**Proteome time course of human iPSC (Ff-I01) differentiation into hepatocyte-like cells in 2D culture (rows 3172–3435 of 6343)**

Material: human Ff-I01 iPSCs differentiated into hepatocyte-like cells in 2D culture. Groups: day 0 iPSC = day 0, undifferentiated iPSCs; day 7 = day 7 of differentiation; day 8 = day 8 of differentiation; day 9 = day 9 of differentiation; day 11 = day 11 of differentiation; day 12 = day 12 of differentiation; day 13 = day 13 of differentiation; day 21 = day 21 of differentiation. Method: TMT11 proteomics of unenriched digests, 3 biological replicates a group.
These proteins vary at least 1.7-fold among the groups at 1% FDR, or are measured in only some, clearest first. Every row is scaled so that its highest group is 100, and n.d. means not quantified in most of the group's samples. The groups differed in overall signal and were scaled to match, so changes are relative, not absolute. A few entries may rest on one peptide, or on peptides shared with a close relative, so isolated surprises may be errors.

symbol,protein,day 0 iPSC,day 7,day 8,day 9,day 11,day 12,day 13,day 21
ZC3H13,Zinc finger CCCH domain-containing protein 13,60,100,81,71,58,56,51,31
UBIAD1,UbiA prenyltransferase domain-containing protein 1,28,47,49,36,56,69,100,76
TULP3,Tubby-related protein 3,31,100,76,64,54,46,46,25
POLD3,DNA polymerase delta subunit 3,100,49,46,36,29,20,16,9
DBT,"Lipoamide acyltransferase component of branched-chain alpha-keto acid dehydrogenase complex, mitochondrial",29,47,52,45,53,62,83,100
ZSCAN22,Zinc finger and SCAN domain-containing protein 22,19,17,25,29,39,42,51,100
ALDH18A1,Delta-1-pyrroline-5-carboxylate synthase,41,35,40,29,40,62,75,100
CCDC8,Coiled-coil domain-containing protein 8,28,28,34,31,45,53,100,54
KNOP1,Lysine-rich nucleolar protein 1,94,100,79,66,72,63,72,29
TPBG,Trophoblast glycoprotein,46,100,82,61,47,41,38,32
NCSTN,Nicastrin,32,48,53,46,78,78,90,100
FDPS,Farnesyl pyrophosphate synthase,82,30,32,34,29,36,54,100
GALE,UDP-glucose 4-epimerase,35,26,28,34,40,44,47,100
ZYX,Zyxin,100,49,34,34,26,26,28,65
COPZ1,Coatomer subunit zeta-1,51,34,38,41,53,55,60,100
DDX47,Probable ATP-dependent RNA helicase DDX47,57,79,100,86,65,59,39,27
ZNF708,Zinc finger protein 708,34,66,79,95,100,88,50,23
CTNNBL1,Beta-catenin-like protein 1,60,100,87,84,73,58,58,39
TRMT11,tRNA (guanine(10)-N2)-methyltransferase homolog,100,38,39,40,44,48,45,57
CAPRIN1,Caprin-1,100,28,32,47,45,33,34,41
SPTY2D1,Protein SPT2 homolog,29,100,91,83,65,64,75,52
PDHX,"Pyruvate dehydrogenase protein X component, mitochondrial",31,40,39,36,43,50,63,100
WDR5,WD repeat-containing protein 5,61,100,88,90,77,62,58,38
BAIAP2L1,BAR/IMD domain-containing adapter protein 2-like 1,35,34,32,46,56,57,66,100
MIA3,Transport and Golgi organization protein 1 homolog,32,65,73,61,69,88,100,94
OPTN,Optineurin,28,37,38,45,41,48,51,100
DGUOK,"Deoxyguanosine kinase, mitochondrial",32,40,32,40,47,51,76,100
STARD3NL,MLN64 N-terminal domain homolog,27,66,71,52,59,79,100,99
SRSF6,Serine/arginine-rich splicing factor 6,79,97,83,100,71,56,53,35
WAPL,Wings apart-like protein homolog,100,73,56,60,64,52,52,37
SHF,Src homology 2 domain containing F,71,23,38,91,88,100,62,27
EIF2AK3,Eukaryotic translation initiation factor 2-alpha kinase 3,23,70,94,76,73,67,79,100
GAB2,GRB2-associated-binding protein 2,35,100,99,86,69,62,47,44
NCBP1,Nuclear cap-binding protein subunit 1,100,84,76,80,66,58,57,39
RSF1,Remodeling and spacing factor 1,97,100,77,75,72,58,55,35
BAG2,BAG family molecular chaperone regulator 2,100,45,34,34,30,34,42,54
EMC1,ER membrane protein complex subunit 1,30,100,99,83,75,81,80,91
CHERP,Calcium homeostasis endoplasmic reticulum protein,95,100,84,88,77,65,60,38
CDV3,Protein CDV3 homolog,44,23,18,23,32,35,36,100
NCBP3,Nuclear cap-binding protein subunit 3,39,100,82,82,69,60,71,46
TCP1,T-complex protein 1 subunit alpha,100,64,61,63,51,45,37,32
TBP,TATA-box-binding protein,78,89,100,76,72,59,41,34
POLR2L,"DNA-directed RNA polymerases I, II, and III subunit RPABC5",100,99,88,83,79,63,59,39
BCR,Breakpoint cluster region protein,48,41,56,100,74,49,48,26
RBM47,RNA-binding protein 47,34,82,85,73,65,74,87,100
RPP25,Ribonuclease P protein subunit p25,69,100,76,64,46,39,34,36
SMS,Spermine synthase,100,29,30,33,30,30,32,36
MCUR1,Mitochondrial calcium uniporter regulator 1,32,42,44,43,54,67,85,100
SRSF1,Serine/arginine-rich splicing factor 1,59,100,88,91,74,57,65,34
PRNP,Major prion protein,30,30,37,33,37,50,74,100
MAP2K6,Dual specificity mitogen-activated protein kinase kinase 6,100,27,37,39,55,56,44,31
ARHGEF5,Rho guanine nucleotide exchange factor 5,58,33,36,47,62,73,78,100
SRRM2,Serine/arginine repetitive matrix protein 2,100,84,65,50,46,40,40,37
NDUFS4,"NADH dehydrogenase [ubiquinone] iron-sulfur protein 4, mitochondrial",37,44,37,40,50,61,72,100
CCDC90B,"Coiled-coil domain-containing protein 90B, mitochondrial",33,57,55,49,54,57,70,100
UFL1,E3 UFM1-protein ligase 1,33,65,67,58,64,70,81,100
AMOTL1,Angiomotin-like protein 1,44,100,69,61,40,34,39,86
RBMX2,"RNA-binding motif protein, X-linked 2",47,100,73,72,63,54,46,31
SFPQ,"Splicing factor, proline- and glutamine-rich",45,100,91,90,78,61,70,31
ARHGEF10,Rho guanine nucleotide exchange factor 10,100,31,36,35,46,62,66,59
ZNF516,Zinc finger protein 516,40,90,83,85,100,70,54,30
ANP32A,Acidic leucine-rich nuclear phosphoprotein 32 family member A,100,95,64,71,55,37,38,20
PAPOLA,Poly(A) polymerase alpha,100,47,47,42,44,36,38,28
TTYH3,Protein tweety homolog 3,30,57,45,58,84,84,100,79
RAP2A,Ras-related protein Rap-2a,25,88,100,71,66,73,63,50
RCN1,Reticulocalbin-1,33,49,52,54,42,50,63,100
EP300,Histone acetyltransferase p300,100,66,62,59,56,43,40,34
ANAPC7,Anaphase-promoting complex subunit 7,100,41,36,38,38,35,32,36
LDHA,L-lactate dehydrogenase A chain,100,54,57,37,30,31,22,38
ZNF696,Zinc finger protein 696,100,74,59,84,77,60,54,23
CLDN3,Claudin-3,23,30,30,32,46,80,100,41
TH1L,Negative elongation factor C/D,100,99,87,98,88,66,56,36
ZRANB2,Zinc finger Ran-binding domain-containing protein 2,100,96,90,94,69,61,53,37
KAT7,Histone acetyltransferase KAT7,89,100,90,74,75,70,52,29
PLD2,Phospholipase D2,28,46,51,42,50,68,96,100
ARF1,ADP-ribosylation factor 1,57,28,28,31,42,47,58,100
SMAD6,Mothers against decapentaplegic homolog 6,29,39,60,100,76,60,45,21
KIRREL1,Kin of IRRE-like protein 1,90,98,91,100,76,62,60,32
NR2F6,Nuclear receptor subfamily 2 group F member 6,44,53,56,65,96,100,81,37
SELENOM,Selenoprotein M,20,48,43,29,33,42,53,100
H2AX,Histone H2AX,12,100,90,53,49,47,58,39
ZNF654,Zinc finger protein 654,52,100,97,89,67,49,53,37
RBM45,RNA-binding protein 45,49,99,100,77,57,54,57,32
CCBL1,Kynurenine--oxoglutarate transaminase 1,100,32,31,37,42,41,48,62
COL26A1,Collagen alpha-1(XXVI) chain,50,46,36,44,61,79,100,26
SMC1A,Structural maintenance of chromosomes protein 1A,83,100,91,87,76,70,56,38
NEXN,Nexilin,31,37,30,28,42,46,64,100
MAD2L2,Mitotic spindle assembly checkpoint protein MAD2B,100,81,68,75,71,48,40,14
DHX15,ATP-dependent RNA helicase DHX15,95,100,89,84,64,58,54,41
CPSF3,Cleavage and polyadenylation specificity factor subunit 3,100,88,80,76,66,63,59,38
ANKFY1,Rabankyrin-5,85,43,46,66,72,93,100,100
COX17,Cytochrome c oxidase copper chaperone,39,35,33,31,39,43,56,100
EIF4ENIF1,Eukaryotic translation initiation factor 4E transporter,100,52,53,69,82,67,68,33
AKAP17A,A-kinase anchor protein 17A,38,100,84,71,63,71,78,41
VIM,Vimentin,20,49,36,29,38,67,100,85
UNG,Uracil-DNA glycosylase,100,39,37,35,35,41,48,43
LIPG,Endothelial lipase,20,78,72,100,77,75,92,67
MTCH1,Mitochondrial carrier homolog 1,29,52,63,51,56,66,67,100
ATP5MK,"ATP synthase F(0) complex subunit k, mitochondrial",43,38,39,35,44,57,66,100
CHD3,Chromodomain-helicase-DNA-binding protein 3,6,9,8,12,15,21,28,100
LOXL2,Lysyl oxidase homolog 2,100,59,55,53,33,31,22,28
TPM4,,37,86,100,82,79,61,74,28
UQCRFS1,"Cytochrome b-c1 complex subunit Rieske, mitochondrial",30,50,49,47,51,61,75,100
PDIA6,Protein disulfide-isomerase A6,28,60,58,44,53,66,79,100
LMCD1,LIM and cysteine-rich domains protein 1,30,100,67,60,34,25,24,66
MAPKAPK5,MAP kinase-activated protein kinase 5,52,29,33,30,28,38,42,100
POLR3D,DNA-directed RNA polymerase III subunit RPC4,100,91,99,86,85,67,65,34
DYNLT1,Dynein light chain Tctex-type 1,100,38,44,40,39,46,38,35
EXOSC4,Exosome complex component RRP41,81,100,86,80,68,55,56,39
ASH2L,Set1/Ash2 histone methyltransferase complex subunit ASH2,80,100,87,82,84,80,75,37
GSN,Gelsolin,45,25,26,30,37,66,100,65
KIFC3,Kinesin-like protein,12,28,35,32,47,56,71,100
PLRG1,Pleiotropic regulator 1,72,100,91,87,68,59,52,38
TMEM120B,Transmembrane protein 120B,26,91,83,68,78,100,82,58
JMJD8,JmjC domain-containing protein 8,100,34,33,36,53,52,66,66
MFAP1,Microfibrillar-associated protein 1,67,100,88,82,74,62,64,36
PRPF4,U4/U6 small nuclear ribonucleoprotein Prp4,68,100,86,80,66,54,59,36
LEMD3,Inner nuclear membrane protein Man1,26,76,80,67,77,100,69,55
BCOR,BCL-6 corepressor,100,83,76,73,47,40,41,30
ECH1,"Delta(3,5)-Delta(2,4)-dienoyl-CoA isomerase, mitochondrial",29,30,34,31,40,49,58,100
KLC2,Kinesin light chain 2,100,51,59,60,48,32,32,48
TMEM59,Transmembrane protein 59,22,29,27,31,44,86,100,78
UQCRH,"Cytochrome b-c1 complex subunit 6, mitochondrial",29,47,48,49,59,56,74,100
NDUFC2,NADH dehydrogenase [ubiquinone] 1 subunit C2,33,46,43,41,49,59,66,100
RALA,Ras-related protein Ral-A,29,48,52,45,46,53,64,100
GOT1,"Aspartate aminotransferase, cytoplasmic",100,29,28,37,28,27,24,40
SF3B2,Splicing factor 3B subunit 2,79,100,84,75,67,52,58,38
SMN1,Survival motor neuron protein,100,76,65,58,51,43,42,39
DIAPH3,Protein diaphanous homolog 3,72,79,100,93,62,36,30,35
YY1,Transcriptional repressor protein YY1,94,100,82,94,75,69,45,30
PDIA3,Protein disulfide-isomerase A6,34,47,49,37,48,67,78,100
NFKB1,Nuclear factor NF-kappa-B p105 subunit,35,33,33,39,49,54,59,100
SARNP,SAP domain-containing ribonucleoprotein,68,100,92,85,72,62,64,39
NFKBIL1,NF-kappa-B inhibitor-like protein 1,38,100,88,79,62,55,54,39
LDB1,LIM domain-binding protein 1,82,100,93,100,75,51,45,33
UMPS,Uridine 5'-monophosphate synthase,100,50,50,45,34,37,32,49
SHANK2,SH3 and multiple ankyrin repeat domains protein 2,100,43,35,34,47,63,79,71
CERS4,Ceramide synthase 4,26,62,45,53,84,100,96,42
KATNA1,Katanin p60 ATPase-containing subunit A1,100,70,67,61,46,38,37,35
PSPH,Phosphoserine phosphatase,71,24,26,34,43,58,68,100
CASP2,Caspase-2,100,46,51,64,58,36,32,25
TRIM37,E3 ubiquitin-protein ligase TRIM37,100,40,32,39,37,34,33,22
NEDD4,E3 ubiquitin-protein ligase NEDD4,36,34,40,57,65,86,92,100
CCT5,T-complex protein 1 subunit epsilon,100,61,57,62,49,42,34,32
IARS2,"Isoleucine--tRNA ligase, mitochondrial",33,41,48,40,51,61,64,100
HIBADH,"3-hydroxyisobutyrate dehydrogenase, mitochondrial",37,33,40,44,73,87,100,79
PRPF40A,Pre-mRNA-processing factor 40 homolog A,61,100,81,80,58,51,50,35
PTPN2,Tyrosine-protein phosphatase non-receptor type 2,69,93,96,100,85,84,77,38
BRMS1L,Breast cancer metastasis-suppressor 1-like protein,74,96,97,100,85,68,67,41
TES,Testin,38,29,26,33,34,43,46,100
AKAP8L,A-kinase anchor protein 8-like,42,100,92,79,60,53,54,51
ADNP,Activity-dependent neuroprotector homeobox protein,89,100,78,83,91,75,70,36
MEN1,Menin,86,100,71,57,57,55,55,35
NLRP2,"NACHT, LRR and PYD domains-containing protein 2",100,30,34,38,31,29,29,30
PHETA1,Sesquipedalian-1,37,34,37,63,67,77,75,100
SEPTIN7,Septin-7,41,36,33,40,62,59,68,100
KLC4,Kinesin light chain 4,44,32,37,44,59,72,75,100
ATP9B,Probable phospholipid-transporting ATPase IIB,30,40,48,42,47,57,78,100
NSUN5,28S rRNA (cytosine-C(5))-methyltransferase,61,100,81,78,55,46,37,36
CACTIN,Cactin,78,100,86,84,74,62,64,40
LGMN,Legumain,52,61,71,100,86,82,100,25
YWHAQ,14-3-3 protein theta,100,29,25,37,34,32,26,24
APMAP,Adipocyte plasma membrane-associated protein,29,65,71,61,70,83,73,100
RASSF8,Ras association domain-containing protein 8,39,100,83,81,51,42,47,34
LAMTOR2,Ragulator complex protein LAMTOR2,32,85,89,80,84,84,100,92
ZNF185,Zinc finger protein 185,99,98,100,87,70,58,46,35
SBF1,Myotubularin-related protein 5,48,40,50,57,85,100,89,84
SNX13,Sorting nexin-13,32,49,54,61,84,91,100,69
CDK5RAP2,CDK5 regulatory subunit-associated protein 2,54,48,52,49,40,36,44,100
CEP350,Centrosome-associated protein 350,27,19,22,28,27,32,35,100
SEPT11,Septin-11,33,34,30,39,61,55,66,100
EXT2,Exostosin-2,26,73,100,73,75,90,65,46
TAGLN,Transgelin,28,100,52,33,16,12,10,58
CTPS2,CTP synthase 2,100,34,29,36,37,38,35,48
KDM5A,Lysine-specific demethylase 5A,41,100,98,85,70,72,50,29
AUP1,Lipid droplet-regulating VLDL assembly factor AUP1,29,96,97,75,74,93,87,100
CMAS,N-acylneuraminate cytidylyltransferase,43,52,46,42,40,43,47,100
TXNDC15,Thioredoxin domain-containing protein 15,32,52,55,52,72,93,100,73
HN1L,Hematological and neurological expressed 1-like protein,100,29,21,24,27,30,28,38
CERS1,Ceramide synthase 1,22,58,62,58,50,62,64,100
EIF4A2,Eukaryotic initiation factor 4A-II,81,30,31,42,52,55,63,100
SNCA,Alpha-synuclein,100,32,34,41,41,44,43,19
RRAS,Ras-related protein R-Ras,73,50,52,34,24,27,32,100
CPXM1,Probable carboxypeptidase X1,46,68,85,100,79,70,75,21
BCAT2,"Branched-chain-amino-acid aminotransferase, mitochondrial",30,46,54,66,86,92,100,91
EXOSC10,Exosome complex component 10,65,100,91,81,63,58,49,36
GAPDH,Glyceraldehyde-3-phosphate dehydrogenase,100,44,43,45,39,34,33,27
CCT7,T-complex protein 1 subunit eta,100,60,58,58,47,42,33,32
ANXA3,Annexin A3,21,40,35,63,69,72,82,100
PLXNA1,Plexin-A1,35,88,79,79,84,97,100,73
KDM3A,Lysine-specific demethylase 3A,100,75,63,55,47,38,37,35
KXD1,KxDL motif-containing protein 1,29,82,95,77,76,83,92,100
CRLF3,Cytokine receptor-like factor 3,100,76,74,69,47,39,38,29
COG2,Conserved oligomeric Golgi complex subunit 2,34,49,53,43,60,72,89,100
LAS1L,Ribosomal biogenesis protein LAS1L,71,100,89,76,65,58,57,37
SLAIN1,SLAIN motif-containing protein 1,100,47,52,50,39,36,34,26
COPB2,Coatomer subunit beta',47,35,39,49,60,66,68,100
TBCB,Tubulin-folding cofactor B,100,63,56,62,45,43,37,27
LRRC8A,Volume-regulated anion channel subunit LRRC8A,33,47,48,47,50,71,80,100
TAF6L,TAF6-like RNA polymerase II p300/CBP-associated factor-associated factor 65 kDa subunit 6L,74,83,93,100,81,76,59,36
PTPRS,Protein-tyrosine-phosphatase,84,85,100,98,74,88,98,32
POGK,Pogo transposable element with KRAB domain,75,100,66,57,45,41,44,24
CSNK2A1,Casein kinase II subunit alpha,100,95,79,77,58,54,48,35
AMOT,Angiomotin,31,98,93,98,100,81,73,32
NAE1,NEDD8-activating enzyme E1 regulatory subunit,100,44,38,45,39,30,26,22
SMYD3,Histone-lysine N-methyltransferase SMYD3,100,52,64,48,45,45,39,28
TMX3,Protein disulfide-isomerase TMX3,30,99,100,91,88,95,79,86
KEAP1,Kelch-like ECH-associated protein 1,100,36,37,43,35,32,31,41
DDX6,Probable ATP-dependent RNA helicase DDX6,100,44,41,48,48,42,38,31
SZRD1,SUZ RNA-binding domain-containing,100,55,47,60,44,51,35,24
UACA,Uveal autoantigen with coiled-coil domains and ankyrin repeats,35,40,43,53,79,78,100,77
FUT11,GDP-fucose protein O-fucosyltransferase 4,68,100,98,81,86,95,91,27
TMOD3,Tropomodulin-3,41,51,58,63,76,79,90,100
NSD3,Histone-lysine N-methyltransferase NSD3,61,94,100,99,80,77,50,31
NEK3,Serine/threonine-protein kinase Nek3,94,62,91,100,86,78,54,30
EIF1B,Eukaryotic translation initiation factor 1b,100,35,33,51,41,29,26,24
WDR70,WD repeat-containing protein 70,100,97,86,81,69,57,56,32
WEE1,Wee1-like protein kinase,100,60,61,53,43,37,39,30
SOWAHC,Ankyrin repeat domain-containing protein SOWAHC,41,33,32,42,60,76,86,100
GNE,Bifunctional UDP-N-acetylglucosamine 2-epimerase/N-acetylmannosamine kinase,100,26,28,27,31,38,44,31
STK35,Serine/threonine-protein kinase 35,50,100,83,78,74,61,61,34
CEP43,Centrosomal protein 43,100,29,28,35,46,45,42,34
IPO8,Importin-8,100,46,50,49,42,39,28,46
LSM14A,Protein LSM14 homolog A,100,59,63,68,75,61,53,32
TTC39B,Tetratricopeptide repeat protein 39B,71,100,68,59,35,29,33,65
RLF,Zinc finger protein Rlf,80,91,92,100,82,71,59,30
TP53BP1,TP53-binding protein 1,100,92,82,81,80,77,82,37
ATAT1,Alpha-tubulin N-acetyltransferase 1,79,100,98,96,75,69,57,34
RNF34,E3 ubiquitin-protein ligase RNF34,65,100,83,77,70,70,84,28
KIAA1147,Protein LCHN,65,27,60,79,93,93,100,83
MED6,Mediator of RNA polymerase II transcription subunit 6,67,100,96,94,79,66,65,42
RPL35,Large ribosomal subunit protein uL29,91,31,33,43,62,78,53,100
AGPS,"Alkyldihydroxyacetonephosphate synthase, peroxisomal",43,61,53,28,38,54,65,100
RAB22A,Ras-related protein Rab-22A,36,41,44,38,50,68,80,100
SNX27,Sorting nexin-27,65,36,36,42,53,62,76,100
LIMK1,LIM domain kinase 1,100,43,41,45,35,36,40,62
PSME2,Proteasome activator complex subunit 2,100,24,27,32,38,39,40,49
BID,BH3-interacting domain death agonist,100,27,33,28,31,28,33,67
FGD1,"FYVE, RhoGEF and PH domain-containing protein 1",100,52,47,65,69,68,67,31
IL17RA,Interleukin-17 receptor A,39,100,69,64,53,45,48,24
SMG7,Protein SMG7,100,64,67,66,64,54,39,34
SPAG7,Sperm-associated antigen 7,100,49,39,41,44,31,31,22
FIP1L1,Pre-mRNA 3'-end-processing factor FIP1,43,100,86,70,63,59,65,34
TOM1L1,TOM1-like protein 1,100,35,42,44,38,36,27,52
PRR12,Proline-rich protein 12,82,100,89,74,93,79,76,36
PRKAR1A,cAMP-dependent protein kinase type I-alpha regulatory subunit,39,40,37,38,44,52,67,100
SIL1,Nucleotide exchange factor SIL1,28,100,95,88,79,80,92,74
MRPL30,Large ribosomal subunit protein uL30m,24,64,52,69,75,85,100,94
PFKP,"ATP-dependent 6-phosphofructokinase, platelet type",100,35,35,32,33,41,34,37
CASP6,Caspase-6,95,25,29,46,65,71,80,100
PPID,Peptidyl-prolyl cis-trans isomerase D,100,45,42,49,46,42,38,27
RXRB,Retinoic acid receptor RXR-beta,87,100,88,74,64,57,47,38
SNRNP70,U1 small nuclear ribonucleoprotein 70 kDa,64,100,78,84,69,60,58,35
SMARCE1,SWI/SNF-related matrix-associated actin-dependent regulator of chromatin subfamily E member 1,90,100,100,88,86,60,59,34
FXR1,RNA-binding protein FXR1,93,90,100,99,87,71,64,44
UGDH,UDP-glucose 6-dehydrogenase,31,30,31,32,40,46,50,100
AQR,RNA helicase aquarius,65,100,86,83,66,56,52,39
LSM7,U6 snRNA-associated Sm-like protein LSm7,100,95,94,84,78,67,59,37
TYRO3,Receptor protein-tyrosine kinase,34,100,84,70,63,78,96,34
LZTFL1,Leucine zipper transcription factor-like protein 1,100,41,38,46,40,42,40,32
RAB3C,Ras-related protein Rab-3C,53,36,34,31,25,27,32,100
PCBP1,Poly(rC)-binding protein 1,100,62,51,51,43,40,38,39
SHTN1,Shootin-1,27,34,38,41,36,42,41,100
EMD,Emerin,32,100,95,74,75,93,92,93